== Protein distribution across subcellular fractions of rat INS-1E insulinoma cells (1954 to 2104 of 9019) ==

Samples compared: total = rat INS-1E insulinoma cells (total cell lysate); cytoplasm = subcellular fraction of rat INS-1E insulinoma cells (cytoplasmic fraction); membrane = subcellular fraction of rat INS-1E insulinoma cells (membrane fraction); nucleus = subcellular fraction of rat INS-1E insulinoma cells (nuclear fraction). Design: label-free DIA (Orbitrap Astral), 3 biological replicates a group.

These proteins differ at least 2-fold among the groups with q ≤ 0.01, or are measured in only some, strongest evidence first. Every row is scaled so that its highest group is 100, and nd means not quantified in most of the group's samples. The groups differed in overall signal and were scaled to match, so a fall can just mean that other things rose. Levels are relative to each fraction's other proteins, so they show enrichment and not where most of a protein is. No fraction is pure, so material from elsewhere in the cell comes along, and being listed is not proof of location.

* Oxygen-dependent coproporphyrinogen-III oxidase, mitochondrial (Cpox) [total = 78, cytoplasm = 4, membrane = 100, nucleus = 23]
* DNA repair protein XRCC1 (Xrcc1) [total = 31, cytoplasm = 6, membrane = 100, nucleus = 19]
* non-specific serine/threonine protein kinase (Wnk2) [total = 35, cytoplasm = 100, membrane = 8, nucleus = 7]
* phosphatidate phosphatase (Lpin3) [total = 29, cytoplasm = 100, membrane = 6, nucleus = 6]
* Histone-arginine methyltransferase CARM1 (Carm1) [total = 41, cytoplasm = 100, membrane = 5, nucleus = 13]
* Zinc finger CCCH type containing 10 (Zc3h10) [total = 11, cytoplasm = 3, membrane = 6, nucleus = 100]
* Cbx5 protein (Cbx5) [total = 8, cytoplasm = 6, membrane = 8, nucleus = 100]
* tRNA (carboxymethyluridine(34)-5-O)-methyltransferase (Alkbh8) [total = 37, cytoplasm = 100, membrane = 9, nucleus = 5]
* Translation initiation factor eIF2B subunit delta (Eif2b4) [total = 30, cytoplasm = 100, membrane = 19, nucleus = 5]
* Family with sequence similarity 185, member A (Fam185a) [total = 48, cytoplasm = 4, membrane = 100, nucleus = 19]
* Testican-1 (Spock1) [total = 37, cytoplasm = 5, membrane = 100, nucleus = 23]
* Bromodomain containing 4 (Brd4) [total = 33, cytoplasm = 6, membrane = 100, nucleus = 44]
* Serine/threonine-protein kinase haspin (Haspin) [total = 16, cytoplasm = 6, membrane = 13, nucleus = 100]
* Methylated-DNA--protein-cysteine methyltransferase (Mgmt) [total = 25, cytoplasm = 100, membrane = 4, nucleus = nd]
* 26S proteasome non-ATPase regulatory subunit 13 (Psmd13) [total = 42, cytoplasm = 100, membrane = 17, nucleus = 5]
* Tetratricopeptide repeat domain 14 (Ttc14) [total = 7, cytoplasm = nd, membrane = 5, nucleus = 100]
* Bromodomain containing 3 (Brd3) [total = 28, cytoplasm = 6, membrane = 100, nucleus = 36]
* Ubiquitin carboxyl-terminal hydrolase (Usp15) [total = 42, cytoplasm = 100, membrane = 6, nucleus = 10]
* Beta-glucuronidase (Gusb) [total = 44, cytoplasm = 4, membrane = 52, nucleus = 100]
* Deubiquitinating protein VCPIP1 (Vcpip1) [total = 33, cytoplasm = 100, membrane = 8, nucleus = 7]
* TGF-beta-activated kinase 1 and MAP3K7-binding protein 2 (Tab2) [total = 38, cytoplasm = 100, membrane = 5, nucleus = 9]
* Ribonuclease P/MRP protein subunit POP5 (Pop5) [total = 11, cytoplasm = 6, membrane = 20, nucleus = 100]
* B9 domain-containing protein 2 (B9d2) [total = 24, cytoplasm = 5, membrane = 43, nucleus = 100]
* Uridine diphosphate glucose pyrophosphatase NUDT14 (Nudt14) [total = 32, cytoplasm = 100, membrane = 1, nucleus = nd]
* Insulin-1 (Ins1) [total = 36, cytoplasm = 2, membrane = 100, nucleus = 26]
* Mitogen-activated protein kinase kinase kinase kinase (Map4k2) [total = 35, cytoplasm = 100, membrane = 6, nucleus = 6]
* Integrator complex subunit 3 (Ints3) [total = 24, cytoplasm = 6, membrane = 44, nucleus = 100]
* A-kinase anchor protein 12 (Akap12) [total = 32, cytoplasm = 100, membrane = 14, nucleus = 6]
* DDRGK domain-containing protein 1 (Ddrgk1) [total = 55, cytoplasm = 3, membrane = 100, nucleus = 47]
* Long-chain-fatty-acid--CoA ligase 6 (Acsl6) [total = 39, cytoplasm = 4, membrane = 100, nucleus = 16]
* G-patch domain and KOW motifs-containing protein (Gpkow) [total = 36, cytoplasm = 6, membrane = 100, nucleus = 61]
* Septin-2 (Septin2) [total = 40, cytoplasm = 100, membrane = 5, nucleus = 6]
* Ceramide transfer protein (Cert1) [total = 37, cytoplasm = 100, membrane = 14, nucleus = 6]
* Chromobox 3 (Cbx3) [total = 8, cytoplasm = 7, membrane = 4, nucleus = 100]
* IQ calmodulin-binding motif-containing protein 1 (Iqcb1) [total = 31, cytoplasm = 100, membrane = 5, nucleus = 19]
* Di-N-acetylchitobiase (Ctbs) [total = 62, cytoplasm = 5, membrane = 100, nucleus = 13]
* 3-hydroxyisobutyrate dehydrogenase, mitochondrial (Hibadh) [total = 68, cytoplasm = 3, membrane = 100, nucleus = 25]
* NHL repeat-containing protein 2 (Nhlrc2) [total = 37, cytoplasm = 100, membrane = 5, nucleus = 3]
* Exportin-5 (Xpo5) [total = 37, cytoplasm = 100, membrane = 6, nucleus = 12]
* Tensin 3 (Tns3) [total = 39, cytoplasm = 100, membrane = 5, nucleus = 8]
* PHD finger protein 21A (Phf21a) [total = 21, cytoplasm = 4, membrane = 35, nucleus = 100]
* Coiled-coil domain-containing protein 43 (Ccdc43) [total = 19, cytoplasm = 100, membrane = 2, nucleus = 1]
* RNA helicase aquarius (Aqr) [total = 21, cytoplasm = 5, membrane = 39, nucleus = 100]
* Hexosaminidase D (Hexd) [total = 39, cytoplasm = 100, membrane = 3, nucleus = 2]
* Protein strawberry notch homolog 1 (Sbno1) [total = 44, cytoplasm = 100, membrane = 11, nucleus = 6]
* Alpha-galactosidase (Gla) [total = 30, cytoplasm = 4, membrane = 100, nucleus = 21]
* Ras-related protein Rap-1b (Rap1b) [total = 94, cytoplasm = 5, membrane = 94, nucleus = 100]
* Glucocorticoid-induced transcript 1 protein (Glcci1) [total = 19, cytoplasm = 100, membrane = 5, nucleus = 3]
* Phospholipid-transporting ATPase (Atp11b) [total = 35, cytoplasm = 6, membrane = 45, nucleus = 100]
* 6-phosphofructo-2-kinase/fructose-2,6-bisphosphatase 3 (Pfkfb3) [total = 34, cytoplasm = 100, membrane = 9, nucleus = 5]
* Type 1 phosphatidylinositol 4,5-bisphosphate 4-phosphatase (Pip4p1) [total = 38, cytoplasm = 4, membrane = 52, nucleus = 100]
* PEST proteolytic signal-containing nuclear protein (Pcnp) [total = 36, cytoplasm = 100, membrane = 3, nucleus = 4]
* Prolyl 3-hydroxylase OGFOD1 (Ogfod1) [total = 50, cytoplasm = 100, membrane = 4, nucleus = nd]
* S1 RNA-binding domain-containing protein 1 (Srbd1) [total = 40, cytoplasm = 6, membrane = 100, nucleus = 59]
* Lysosomal alpha-glucosidase (Gaa) [total = 47, cytoplasm = 3, membrane = 100, nucleus = 19]
* RNA-binding protein 45 (Rbm45) [total = 13, cytoplasm = 4, membrane = 10, nucleus = 100]
* Interleukin enhancer-binding factor 2 (Ilf2) [total = 22, cytoplasm = 5, membrane = 35, nucleus = 100]
* DCC-interacting protein 13-beta (Appl2) [total = 40, cytoplasm = 100, membrane = 6, nucleus = 8]
* Lysosome-associated membrane glycoprotein 2 (Lamp2) [total = 72, cytoplasm = 3, membrane = 100, nucleus = 99]
* DNA helicase B (Helb) [total = 41, cytoplasm = 100, membrane = 14, nucleus = 5]
* Nucleophosmin (Npm1) [total = 38, cytoplasm = 3, membrane = 100, nucleus = 72]
* Transducin beta-like protein 3 (Tbl3) [total = 15, cytoplasm = 4, membrane = 17, nucleus = 100]
* mitogen-activated protein kinase kinase (Map2k3) [total = 30, cytoplasm = 100, membrane = nd, nucleus = 1]
* Leucine zipper putative tumor suppressor 2 (Lzts2) [total = 8, cytoplasm = 6, membrane = 10, nucleus = 100]
* Protein disulfide-isomerase A6 (Pdia6) [total = 64, cytoplasm = 3, membrane = 100, nucleus = 43]
* Transformation/transcription domain-associated protein (Trrap) [total = 38, cytoplasm = 7, membrane = 100, nucleus = 67]
* WD repeat domain 82 (Wdr82) [total = 23, cytoplasm = 5, membrane = 37, nucleus = 100]
* Neurofilament medium polypeptide (Nefm) [total = 6, cytoplasm = 5, membrane = nd, nucleus = 100]
* Myosin regulatory light chain 12B (Myl12b) [total = 19, cytoplasm = 100, membrane = 5, nucleus = 55]
* Ribosomal protein S6 kinase beta-1 (Rps6kb1) [total = 32, cytoplasm = 100, membrane = 4, nucleus = 3]
* Structural maintenance of chromosomes protein (Smc1a) [total = 27, cytoplasm = 6, membrane = 63, nucleus = 100]
* Transcription initiation factor TFIID subunit 5 (Taf5) [total = 23, cytoplasm = 5, membrane = 45, nucleus = 100]
* small monomeric GTPase (Rab37) [total = 70, cytoplasm = 4, membrane = 100, nucleus = 56]
* Tetratricopeptide repeat domain 7B (Ttc7b) [total = 21, cytoplasm = 5, membrane = 32, nucleus = 100]
* Protein O-linked-mannose beta-1,4-N-acetylglucosaminyltransferase 2 (Pomgnt2) [total = 46, cytoplasm = 4, membrane = 95, nucleus = 100]
* Neuroendocrine protein 7B2 (Scg5) [total = 16, cytoplasm = 4, membrane = 100, nucleus = 25]
* Alpha-2A adrenergic receptor (Adra2a) [total = 71, cytoplasm = 7, membrane = 100, nucleus = 71]
* Uncharacterized protein (AABR07021573.2) [total = 16, cytoplasm = 50, membrane = 4, nucleus = 100]
* Zinc finger protein 532 (Zfp532) [total = 10, cytoplasm = 10, membrane = 7, nucleus = 100]
* Protein disulfide-isomerase A4 (Pdia4) [total = 66, cytoplasm = 4, membrane = 100, nucleus = 25]
* histone acetyltransferase (Kat6b) [total = 14, cytoplasm = 6, membrane = 21, nucleus = 100]
* Family with sequence similarity 50, member A (Fam50a) [total = 47, cytoplasm = 100, membrane = 6, nucleus = 15]
* Rho guanine nucleotide exchange factor 11 (Arhgef11) [total = 11, cytoplasm = 9, membrane = 6, nucleus = 100]
* Solute carrier family 35 member E1 (Slc35e1) [total = 39, cytoplasm = 4, membrane = 100, nucleus = 24]
* Phospholipid-transporting ATPase (Atp8a1) [total = 32, cytoplasm = 6, membrane = 75, nucleus = 100]
* ATP binding cassette subfamily E member 1 (Abce1) [total = 40, cytoplasm = 100, membrane = 29, nucleus = 5]
* Alpha/beta hydrolase domain-containing protein 17B (Abhd17b) [total = 46, cytoplasm = 6, membrane = 100, nucleus = 27]
* Coiled-coil domain-containing protein 91 (Ccdc91) [total = 30, cytoplasm = 100, membrane = 3, nucleus = 4]
* Zinc finger protein 512 (Zfp512) [total = 7, cytoplasm = nd, membrane = 6, nucleus = 100]
* Serine/threonine-protein phosphatase 2A 56 kDa regulatory subunit (Ppp2r5d) [total = 44, cytoplasm = 100, membrane = 6, nucleus = 27]
* Deoxyuridine 5'-triphosphate nucleotidohydrolase (Dut) [total = 32, cytoplasm = 100, membrane = 23, nucleus = 4]
* Cytoplasmic protein (Nck1) [total = 44, cytoplasm = 100, membrane = 5, nucleus = 17]
* High affinity cationic amino acid transporter 1 (Slc7a1) [total = 67, cytoplasm = 6, membrane = 100, nucleus = 72]
* Occludin (Ocln) [total = 46, cytoplasm = 6, membrane = 100, nucleus = 80]
* Kunitz-type protease inhibitor 2 (Spint2) [total = 49, cytoplasm = 5, membrane = 100, nucleus = 17]
* 26S proteasome non-ATPase regulatory subunit 1 (Psmd1) [total = 41, cytoplasm = 100, membrane = 18, nucleus = 6]
* Retinol-binding protein 1 (Rbp1) [total = 22, cytoplasm = 100, membrane = nd, nucleus = 2]
* Beta-hexosaminidase subunit beta (Hexb) [total = 45, cytoplasm = 4, membrane = 100, nucleus = 19]
* LIM and senescent cell antigen-like-containing domain protein (Lims1) [total = 48, cytoplasm = 100, membrane = 6, nucleus = 6]
* Kinesin-like protein KIF1A (Kif1a) [total = 33, cytoplasm = 100, membrane = 8, nucleus = 7]
* Protein Niban 1 (Niban1) [total = 49, cytoplasm = 100, membrane = 6, nucleus = 5]
* NAD(P)H dehydrogenase [quinone] 1 (Nqo1) [total = 21, cytoplasm = 100, membrane = 4, nucleus = 2]
* Small ArfGAP 1 (Smap1) [total = 28, cytoplasm = 100, membrane = 3, nucleus = 4]
* Acyl-CoA (8-3)-desaturase (Fads1) [total = 34, cytoplasm = <1, membrane = 100, nucleus = 17]
* THO complex subunit 7 (Thoc7) [total = 42, cytoplasm = 2, membrane = 100, nucleus = 44]
* Cathepsin B (Ctsb) [total = 50, cytoplasm = 4, membrane = 100, nucleus = 10]
* Tetraspanin (Tspan6) [total = 74, cytoplasm = 3, membrane = 100, nucleus = 18]
* Histone deacetylase (Hdac5) [total = 36, cytoplasm = 100, membrane = 6, nucleus = 6]
* Endoribonuclease LACTB2 (Lactb2) [total = 29, cytoplasm = 100, membrane = 10, nucleus = 4]
* NF-kappa-B inhibitor beta (Nfkbib) [total = 41, cytoplasm = 100, membrane = 4, nucleus = 10]
* Phospholipid phosphatase 1 (Plpp1) [total = 27, cytoplasm = 3, membrane = 46, nucleus = 100]
* Apoptosis-inducing factor 1, mitochondrial (Aifm1) [total = 42, cytoplasm = 3, membrane = 100, nucleus = 58]
* Thy-1 membrane glycoprotein (Thy1) [total = 16, cytoplasm = 5, membrane = 16, nucleus = 100]
* Zinc finger CCHC-type containing 9 (Zcchc9) [total = 10, cytoplasm = 2, membrane = 8, nucleus = 100]
* Cell division cycle associated 2 (Cdca2) [total = 5, cytoplasm = nd, membrane = 5, nucleus = 100]
* Zinc finger protein 709-like (LOC102546572) [total = 10, cytoplasm = 5, membrane = 6, nucleus = 100]
* Glycerol-3-phosphate phosphatase (Pgp) [total = 30, cytoplasm = 100, membrane = 2, nucleus = 4]
* Scaffold protein ILK (Ilk) [total = 47, cytoplasm = 100, membrane = 6, nucleus = 5]
* Villin-1 (Vil1) [total = 40, cytoplasm = 100, membrane = 7, nucleus = 9]
* Aryl-hydrocarbon receptor repressor (Exoc3) [total = 35, cytoplasm = 100, membrane = 16, nucleus = 7]
* Nucleosome assembly protein 1-like 1 (Nap1l1) [total = 29, cytoplasm = 100, membrane = 6, nucleus = 7]
* Insulin-2 (Ins2) [total = 31, cytoplasm = 2, membrane = 100, nucleus = 41]
* Glucosaminyl (N-acetyl) transferase 2 (Gcnt2) [total = 56, cytoplasm = 6, membrane = 100, nucleus = 89]
* Alpha-mannosidase 2 (Man2a1) [total = 43, cytoplasm = 4, membrane = 100, nucleus = 54]
* Dihydropyrimidinase-related protein 4 (Dpysl4) [total = 38, cytoplasm = 100, membrane = 5, nucleus = 56]
* Methylosome protein WDR77 (Wdr77) [total = 31, cytoplasm = 100, membrane = 6, nucleus = 7]
* Isoleucine--tRNA ligase, mitochondrial (Iars2) [total = 67, cytoplasm = 4, membrane = 100, nucleus = 24]
* Zinc finger ZZ-type and EF-hand domain containing 1 (Zzef1) [total = 34, cytoplasm = 100, membrane = 5, nucleus = 9]
* 26S proteasome regulatory subunit 7 (Psmc2) [total = 42, cytoplasm = 100, membrane = 22, nucleus = 6]
* GrpE protein homolog 1, mitochondrial (Grpel1) [total = 64, cytoplasm = 4, membrane = 100, nucleus = 29]
* Prefoldin subunit 4 (Pfdn4) [total = 20, cytoplasm = 100, membrane = 3, nucleus = 4]
* Cytochrome c oxidase subunit 7A2, mitochondrial (Cox7a2) [total = 38, cytoplasm = 2, membrane = 28, nucleus = 100]
* Adenylate kinase 4, mitochondrial (Ak4) [total = 29, cytoplasm = 5, membrane = 100, nucleus = 9]
* Ubiquitin-associated domain-containing protein 1 (Ubac1) [total = 23, cytoplasm = 100, membrane = 4, nucleus = 2]
* Zinc finger protein 780B (LOC134478825) [total = 8, cytoplasm = 3, membrane = 5, nucleus = 100]
* Beta-2-syntrophin (Sntb2) [total = 22, cytoplasm = 6, membrane = 30, nucleus = 100]
* Partitioning defective 3 homolog (Pard3) [total = 15, cytoplasm = 17, membrane = 6, nucleus = 100]
* E3 ubiquitin-protein ligase RING2 (Rnf2) [total = 19, cytoplasm = 5, membrane = 33, nucleus = 100]
* Ankyrin repeat domain 44 (Ankrd44) [total = 37, cytoplasm = 100, membrane = 6, nucleus = 8]
* N-acetyltaurine hydrolase (Pter) [total = 36, cytoplasm = 100, membrane = 2, nucleus = 2]
* Kinesin-like protein (Kif20a) [total = 10, cytoplasm = 3, membrane = 17, nucleus = 100]
* Sphingomyelin phosphodiesterase (Smpd1) [total = 54, cytoplasm = 6, membrane = 100, nucleus = 21]
* GDP-fucose protein O-fucosyltransferase 2 (Pofut2) [total = 50, cytoplasm = 5, membrane = 100, nucleus = 24]
* Arkadia (RNF111) N-terminal like PKA signaling regulator 2N (Ark2n) [total = 19, cytoplasm = 100, membrane = 11, nucleus = 5]
* E3 ubiquitin-protein ligase HACE1 (Hace1) [total = 38, cytoplasm = 100, membrane = 5, nucleus = 6]
* 5'-nucleotidase domain containing 3 (Nt5dc3) [total = 72, cytoplasm = 5, membrane = 100, nucleus = 32]
* Inositol 1,4,5-trisphosphate receptor (Itpr1) [total = 37, cytoplasm = 5, membrane = 100, nucleus = 35]
* Golgi SNAP receptor complex member 1 (Gosr1) [total = 48, cytoplasm = 5, membrane = 100, nucleus = 28]
* Signal transducer and activator of transcription (Stat5b) [total = 42, cytoplasm = 100, membrane = 4, nucleus = 23]
* G protein-coupled receptor associated sorting protein 2 (Gprasp2) [total = 22, cytoplasm = 100, membrane = 7, nucleus = 7]
* Peptide deformylase (Pdf) [total = 9, cytoplasm = nd, membrane = 6, nucleus = 100]